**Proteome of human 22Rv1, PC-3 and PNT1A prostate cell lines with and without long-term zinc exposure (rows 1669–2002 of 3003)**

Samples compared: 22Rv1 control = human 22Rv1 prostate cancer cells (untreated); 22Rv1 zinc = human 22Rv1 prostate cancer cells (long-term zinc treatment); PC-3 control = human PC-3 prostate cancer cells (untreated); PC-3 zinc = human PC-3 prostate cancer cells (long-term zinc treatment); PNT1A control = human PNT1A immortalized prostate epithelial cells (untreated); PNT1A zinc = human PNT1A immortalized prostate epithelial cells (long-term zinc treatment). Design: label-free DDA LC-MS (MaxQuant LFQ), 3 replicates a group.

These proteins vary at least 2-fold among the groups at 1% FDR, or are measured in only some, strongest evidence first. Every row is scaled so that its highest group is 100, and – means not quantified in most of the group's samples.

gene_name,accession,22Rv1 control,22Rv1 zinc,PC-3 control,PC-3 zinc,PNT1A control,PNT1A zinc
SRA1,Q9HD15,36,29,41,67,100,94
SSBP1,Q04837,86,100,41,77,57,61
RMDN1,Q96DB5,87,100,85,51,41,43
CIP2A,Q8TCG1,18,29,60,40,86,100
BNIP3L,O60238,91,100,24,38,27,55
HDHD5,Q9BXW7,93,100,46,40,55,68
CCDC47,Q96A33,45,47,100,79,43,49
GPHN,Q9NQX3,86,100,98,56,39,35
NBN,O60934,17,27,17,30,100,74
TCERG1,O14776,52,49,92,99,100,97
TGOLN2,O43493,27,100,39,54,41,47
ACACA,Q13085,100,80,40,47,62,57
BAZ1A,Q9NRL2,100,55,74,24,23,44
NDUFV2,P19404,100,100,43,58,54,49
PPIE,Q9UNP9,68,60,41,31,73,100
VAMP3,Q15836,34,37,100,59,43,54
ZGPAT,Q8N5A5,–,–,29,34,100,69
CD44,P16070,–,–,45,91,81,100
USP13,Q92995,100,75,51,27,95,56
MAT2A,P31153,52,44,51,46,100,86
GLYR1,Q49A26,95,100,44,39,89,81
PPM1F,P49593,32,28,50,37,72,100
HEATR6,Q6AI08,55,34,100,43,80,76
GOT1,P17174,84,100,38,49,54,61
LSS,P48449,98,73,43,39,100,43
YWHAB,P31946,38,41,100,100,68,71
MPP1,Q00013,31,26,33,30,100,49
CHCHD2/CHCHD2P9,Q9Y6H1,49,43,18,–,100,51
SRPRA,P08240,50,55,95,100,54,36
NDUFA9,Q16795,100,100,39,65,55,50
JMJD1C,Q15652,–,16,100,37,17,24
PXDN,Q92626,16,26,46,100,38,34
MYG1,Q9HB07,42,45,82,63,100,83
ZNF346,Q9UL40,39,39,47,29,65,100
FMR1,Q06787,36,39,49,32,100,74
PON2,Q15165,77,100,52,62,43,43
ZFYVE19,Q96K21,76,100,71,32,68,70
NDUFB10,O96000,92,100,44,56,60,52
NCAM2,O15394,64,100,23,16,17,26
NPC1,O15118,18,29,100,41,30,42
PSMB5,P28074,67,72,100,86,35,51
GOLGA3,Q08378,74,70,79,100,51,43
DHX29,Q7Z478,59,62,53,35,86,100
UGP2,Q16851,49,52,57,100,46,52
SERPINB1,P30740,92,100,39,55,41,45
HSDL2,Q6YN16,81,100,44,51,69,72
DHX40,Q8IX18,71,57,31,26,100,92
IGF2BP3,O00425,100,83,79,55,41,40
CAMSAP3,Q9P1Y5,52,100,44,37,19,–
CORO7,P57737,75,97,63,36,88,100
NF2,P35240,22,57,74,35,58,100
TPI1,P60174,100,79,46,46,60,66
MLH1,P40692,100,97,34,46,35,53
SLC25A16,P16260,19,27,100,99,–,–
MAPK1,P28482,56,68,54,48,100,100
MTUS1,Q9ULD2,28,38,–,22,100,48
NFKB2,Q00653,33,42,41,74,100,42
ELAPOR1,Q6UXG2,27,100,–,–,–,–
SQSTM1,Q13501,21,84,64,100,62,69
DPM1,O60762,83,100,41,42,56,72
PARVA,Q9NVD7,21,18,66,86,100,92
PDE4DIP,Q5VU43,100,34,43,73,30,37
ZNF428,Q96B54,100,74,–,22,99,99
DCTPP1,Q9H773,100,88,38,33,40,62
SNX8,Q9Y5X2,22,56,51,42,98,100
MTHFD1,P11586,55,48,100,73,67,74
PPP1R13L,Q8WUF5,60,31,36,100,88,99
GLRX3,O76003,69,84,68,100,38,57
TFB2M,Q9H5Q4,85,83,67,100,36,63
SLC27A4,Q6P1M0,75,100,82,75,33,33
NME1,P15531,51,58,100,62,43,58
NUCB2,P80303,71,100,44,51,59,58
RAB21,Q9UL25,73,100,50,50,47,38
HSD17B10,Q99714,83,100,65,40,58,65
SPC24,Q8NBT2,18,20,28,–,58,100
RBCK1,Q9BYM8,–,25,100,99,–,41
SPATS2,Q86XZ4,19,23,68,27,100,61
EEF1E1,O43324,56,59,81,100,44,45
NRAS,P01111,49,49,35,57,100,93
PDS5A,Q29RF7,100,96,47,49,81,62
WDR74,Q6RFH5,66,99,100,98,35,51
ABCC4,O15439,–,–,23,48,100,36
HSPA5,P11021,100,96,63,91,48,43
NUP50,Q9UKX7,60,54,57,37,92,100
NDUFA12,Q9UI09,100,98,22,56,52,48
GLA,P06280,70,71,41,31,66,100
DTX3L,Q8TDB6,36,29,43,98,100,87
CLCC1,Q96S66,41,30,38,62,100,76
IWS1,Q96ST2,42,40,64,72,100,67
VCP,P55072,97,100,81,77,45,61
TRAF2,Q12933,33,56,27,–,100,83
CBX8,Q9HC52,100,81,54,35,–,22
SLC25A11,Q02978,87,100,38,48,51,53
SLC16A1,P53985,42,36,83,100,86,65
WDR1,O75083,43,51,72,73,100,80
STAT5B,P51692,35,51,–,–,87,100
PITPNA,Q00169,58,58,39,74,62,100
BCL2L1,Q07817,–,–,100,60,28,35
TIMM17B,O60830,–,–,80,32,52,100
DCTD,P32321,24,34,41,37,100,61
CHST14,Q8NCH0,27,31,27,–,76,100
NTMT1,Q9BV86,45,59,52,40,83,100
PSAP,P07602,54,100,35,39,21,39
GGA2,Q9UJY4,30,25,–,–,100,74
CHCHD6,Q9BRQ6,100,75,32,35,33,45
SNX1,Q13596,58,45,71,53,100,82
USP28,Q96RU2,27,–,63,54,93,100
DOLPP1,Q86YN1,47,38,31,–,100,75
BMS1,Q14692,60,65,92,100,44,59
RNF114,Q9Y508,39,54,80,100,97,96
COMMD3-BMI1,R4GMX3,98,100,58,37,79,66
ZNF598,Q86UK7,34,28,93,60,100,98
MRPL15,Q9P015,92,100,41,40,56,64
PPM1A,P35813,48,43,76,100,58,61
RHPN2,Q8IUC4,20,–,–,–,58,100
TXNDC9,O14530,41,31,85,69,84,100
SLC25A15,Q9Y619,88,100,59,38,23,24
OS9,Q13438,77,60,100,66,49,32
ACOX3,O15254,23,27,89,50,46,100
TATDN1,Q6P1N9,49,55,100,75,48,38
RSU1,Q15404,39,39,96,100,65,73
UNC93B1,Q9H1C4,31,–,81,100,33,59
KARS1,Q15046,49,57,100,89,65,59
HPGD,P15428,100,92,44,26,–,–
NAE1,Q13564,100,74,55,64,41,52
BROX,Q5VW32,86,100,64,80,45,45
IFRD2,Q12894,42,45,97,100,–,33
RHOT1,Q8IXI2,87,70,55,34,100,70
NECTIN2,Q92692,26,25,45,31,100,93
H2BC21/H2BC3/H2BC17/…,Q16778,86,100,45,48,85,59
FN3KRP,Q9HA64,50,52,64,42,94,100
FLOT1,O75955,51,55,51,42,100,88
MSI2,Q96DH6,97,74,96,36,100,88
MBD3,O95983,97,54,60,30,82,100
PTPN14,Q15678,–,34,59,28,100,67
PIK3C3,Q8NEB9,44,40,68,100,29,33
SNX9,Q9Y5X1,56,37,58,55,100,99
SMARCAL1,Q9NZC9,100,57,71,57,35,28
ACSF2,Q96CM8,–,21,100,60,66,87
RAB3GAP2,Q9H2M9,40,44,75,100,74,74
STT3B,Q8TCJ2,91,100,73,69,50,42
SNX6,Q9UNH7,59,44,82,62,99,100
PSMG3,Q9BT73,67,100,57,66,36,73
LUZP1,Q86V48,41,36,100,78,90,89
COMTD1,Q86VU5,96,100,34,64,–,–
MIX23,Q4VC31,87,78,100,97,43,52
BOP1,Q14137,61,79,100,80,34,46
H1-5,P16401,94,100,–,–,50,54
PNO1,Q9NRX1,39,60,64,100,41,46
SLC25A40,Q8TBP6,99,100,36,45,55,39
AFF4,Q9UHB7,37,22,50,70,100,87
TBP/TBPL2,P20226,51,60,29,37,71,100
LIG1,P18858,59,43,–,–,100,92
GTF3C5,Q9Y5Q8,99,86,38,40,100,90
MRPL11,Q9Y3B7,94,100,44,44,87,87
NDUFV1,P49821,87,100,39,56,51,44
DSG2,Q14126,95,100,25,33,36,25
GPX4,P36969,100,27,40,50,40,21
OSBPL9,Q96SU4,35,34,64,92,100,90
FAF2,Q96CS3,37,44,62,56,100,99
PMPCB,O75439,75,100,45,50,49,66
KCTD3,Q9Y597,16,18,–,–,–,100
TP53I3,Q53FA7,–,–,100,47,35,78
MLF2,Q15773,100,53,26,37,40,41
NDUFS3,O75489,93,100,51,61,44,49
QTRT2,Q9H974,84,70,91,100,34,51
SEC61A1,P61619,61,66,79,100,43,35
PBDC1,Q9BVG4,58,47,92,100,53,61
ARHGEF18,Q6ZSZ5,25,37,100,80,39,45
BST2,Q10589,–,–,–,–,100,41
CTDSPL2,Q05D32,43,37,47,22,100,63
VPS4B,O75351,71,85,100,81,43,45
PIGS,Q96S52,69,100,38,74,74,70
RNASEH2A,O75792,17,14,29,36,100,56
HEMK2,Q9Y5N5,–,38,77,100,28,41
RAP1B/RAP1BL,P61224,42,48,58,81,100,84
BAG1,Q99933,100,84,28,35,71,71
TRMT1L,Q7Z2T5,81,100,32,47,78,96
CHMP6,Q96FZ7,45,26,47,68,100,79
HSPH1,Q92598,35,45,100,74,55,72
MTFR1L,Q9H019,100,97,58,28,52,55
CDK6,Q00534,–,31,91,100,–,–
MMS19,Q96T76,44,52,100,76,53,62
CANX,P27824,74,90,46,53,100,94
CSNK1G3/CSNK1G2,Q9Y6M4,57,100,24,36,61,53
LPXN,O60711,–,–,100,31,–,–
DNAJC3,Q13217,82,100,42,51,45,26
YIPF6,Q96EC8,34,50,61,100,–,35
MTA1,Q13330,100,68,37,41,66,59
DYNLRB1/DYNLRB2,Q9NP97,52,43,100,88,72,86
POLR1C,O15160,93,99,100,88,48,50
PRKD1,Q15139,91,38,45,–,30,100
CDKN2C,P42773,–,–,83,44,100,21
NIBAN1,Q9BZQ8,58,88,23,98,100,36
CUTC,Q9NTM9,100,76,55,51,–,30
RANGRF,Q9HD47,39,51,57,100,–,28
EIF4A2,Q14240,64,55,96,40,93,100
PARP1,P09874,100,69,56,42,64,64
AARS1,P49588,61,88,100,85,52,42
LNPK,Q9C0E8,35,39,100,98,45,58
CAV1,Q03135,–,–,46,36,100,80
DEK,P35659,63,60,48,44,100,86
NAT1,P18440,100,89,30,44,–,–
SLC30A9,Q6PML9,86,100,34,42,15,30
NPM1,P06748,46,49,83,100,60,74
MMP14,P50281,–,–,71,26,100,74
GIPC1,O14908,46,36,100,93,96,79
GEMIN5,Q8TEQ6,42,50,48,51,75,100
TMEM65,Q6PI78,92,87,100,71,52,41
ACTN4,O43707,43,50,90,61,74,100
CPA4,Q9UI42,–,–,–,29,14,100
MIPEP,Q99797,47,100,38,47,–,27
MPP7,Q5T2T1,–,27,–,100,–,–
KIAA2013,Q8IYS2,62,100,28,30,33,37
HCCS,P53701,41,40,96,100,50,48
ACO2,Q99798,92,100,55,55,49,53
CPS1,P31327,26,39,68,100,19,23
LAMTOR2,Q9Y2Q5,94,100,43,36,76,34
ZNF148,Q9UQR1,100,81,36,47,92,81
SET,Q01105,54,50,39,44,100,59
DNAJA3,Q96EY1,76,100,41,49,48,85
DNAJC19,Q96DA6,82,100,59,57,43,41
SRR,Q9GZT4,–,41,98,45,32,100
MRPL49,Q13405,95,100,43,48,56,65
NGEF,Q8N5V2,–,–,100,17,–,15
ARHGDIA,P52565,61,52,95,49,79,100
PRR36,Q9H6K5,100,30,29,24,–,–
USP15,Q9Y4E8,84,74,94,100,51,45
EFNB1,P98172,–,–,100,25,–,–
PALS1,Q8N3R9,30,34,40,100,66,56
EIF2AK4,Q9P2K8,39,29,100,38,54,45
GHITM,Q9H3K2,66,100,42,37,42,62
CYB5A,P00167,80,91,46,100,57,50
ISYNA1,Q9NPH2,100,78,19,35,44,39
LASP1,Q14847,43,50,86,66,100,100
ZC3H7B,Q9UGR2,29,32,51,50,100,63
LAMTOR1,Q6IAA8,90,100,57,50,67,44
UBA3,Q8TBC4,100,69,47,46,37,35
EIF4G2,P78344,46,50,94,100,45,49
NDUFS6,O75380,71,100,23,23,28,57
OXCT1,P55809,100,75,33,55,68,45
SCAMP3,O14828,62,72,100,69,38,43
RFT1,Q96AA3,80,100,93,60,42,40
BAD,Q92934,40,47,100,99,86,73
CWF19L1,Q69YN2,43,48,56,52,100,98
TERF2IP,Q9NYB0,100,76,57,27,70,74
FAM111A,Q96PZ2,63,34,53,61,100,85
EHMT1,Q9H9B1,100,72,34,36,94,55
DMAC2L,Q99766,81,55,31,100,81,92
USP54,Q70EL1,43,56,31,100,28,–
BORCS6,Q96GS4,100,92,29,36,–,23
LZIC,Q8WZA0,76,100,90,65,41,35
ALKBH5,Q6P6C2,60,23,39,43,46,100
DNAJC11,Q9NVH1,52,56,100,93,32,35
ARMC8,Q8IUR7,51,40,49,54,73,100
PAFAH1B2,P68402,48,47,100,91,96,78
RRP12,Q5JTH9,59,84,72,100,37,47
PRPS2,P11908,57,100,54,59,27,70
RBM22,Q9NW64,51,55,42,48,100,85
DHRS4,Q9BTZ2,95,100,68,41,40,49
UBE2O,Q9C0C9,59,56,100,42,55,66
HNRNPH1,P31943,89,79,56,49,100,82
MED23,Q9ULK4,62,51,51,39,100,86
SARM1,Q6SZW1,80,39,–,–,86,100
PATL1,Q86TB9,43,49,65,70,100,89
PTK2B,Q14289,64,100,–,33,–,–
MRPL37,Q9BZE1,87,100,49,44,54,65
CCND1,P24385,90,100,37,23,61,76
IGSF8,Q969P0,37,100,–,26,70,75
GTF2F2,P13984,57,49,77,100,54,44
SEC11A,P67812,100,88,47,45,73,60
ERAL1,O75616,56,66,34,37,59,100
MINPP1,Q9UNW1,43,58,34,30,37,100
ERBIN,Q96RT1,50,39,39,35,94,100
STX5,Q13190,55,38,100,96,60,59
AP1G2,O75843,100,62,24,36,22,25
LPGAT1,Q92604,69,100,23,25,48,46
RMC1,Q96DM3,81,100,75,86,31,50
WDR6,Q9NNW5,45,33,52,100,23,31
PABPC4,Q13310,47,54,58,69,60,100
POLDIP3,Q9BY77,99,93,61,36,93,100
SRSF10,O75494,100,90,46,58,66,57
CUL4A,Q13619,100,91,50,45,59,59
PRKCSH,P14314,45,54,68,100,56,53
HIP1,O00291,72,67,24,18,100,100
MRPL19,P49406,94,100,42,45,59,73
CYB5B,O43169,45,71,51,40,81,100
SYNPO,Q8N3V7,–,–,39,38,100,66
KHSRP,Q92945,88,74,100,91,55,46
ZNF316,A6NFI3,96,100,36,54,44,39
ARL6IP5,O75915,75,62,100,92,70,44
ZNF326,Q5BKZ1,83,75,51,44,100,73
PAPOLA,P51003,73,43,32,30,100,79
MRPL54,Q6P161,81,100,30,37,69,71
PTP4A1,Q93096,23,100,–,–,–,19
UTP14A,Q9BVJ6,48,62,83,100,47,50
AP3B1,O00203,50,68,91,87,100,82
DLAT,P10515,96,100,84,71,48,51
SDHB,P21912,100,100,64,47,46,66
CTAG1A,P78358,40,100,–,–,–,–
CRIP1,P50238,100,36,13,–,–,–
MMGT1,Q8N4V1,36,49,77,100,35,50
SNX3,O60493,51,65,50,38,100,74
NPLOC4,Q8TAT6,52,51,68,50,95,100
ZFR,Q96KR1,66,50,87,100,99,88
SORBS1,Q9BX66,28,100,–,–,–,–
ARPC1B,O15143,57,38,100,85,51,47
PTPN6,P29350,93,100,37,45,41,30
GRB2,P62993,51,63,100,39,79,74
SPCS3,P61009,98,100,52,55,66,45
SCFD1,Q8WVM8,58,48,77,100,53,58
TJP1,Q07157,44,50,98,76,100,67
B3GAT3,O94766,33,100,60,31,39,67
KIFC1,Q9BW19,27,29,19,19,93,100
SLAIN2,Q9P270,73,59,47,64,100,38
KPNB1,Q14974,48,55,100,72,70,75
SIRT1,Q96EB6,42,33,58,100,24,54
H1-2,P16403,54,68,49,45,100,70
MDN1,Q9NU22,89,100,57,28,70,73
SUMO1,P63165,56,45,100,84,80,75
ANK3,Q12955,68,43,37,100,35,37
MAP3K7,O43318,33,31,50,45,100,60
CCDC85C,A6NKD9,21,30,–,–,100,59
GABARAPL2,P60520,25,100,34,22,30,24
SCRIB,Q14160,100,80,76,83,62,47
HGH1,Q9BTY7,66,100,91,80,47,43
SLC25A3,Q00325,89,69,72,100,58,49
PFDN6,O15212,69,59,92,100,46,48
TERF2,Q15554,77,66,53,33,82,100
WDHD1,O75717,43,28,68,68,94,100
RNH1,P13489,82,36,77,100,25,30
KBTBD11,O94819,100,28,–,–,–,–
DHX36,Q9H2U1,100,65,65,43,55,56
YIPF5,Q969M3,42,37,100,94,74,98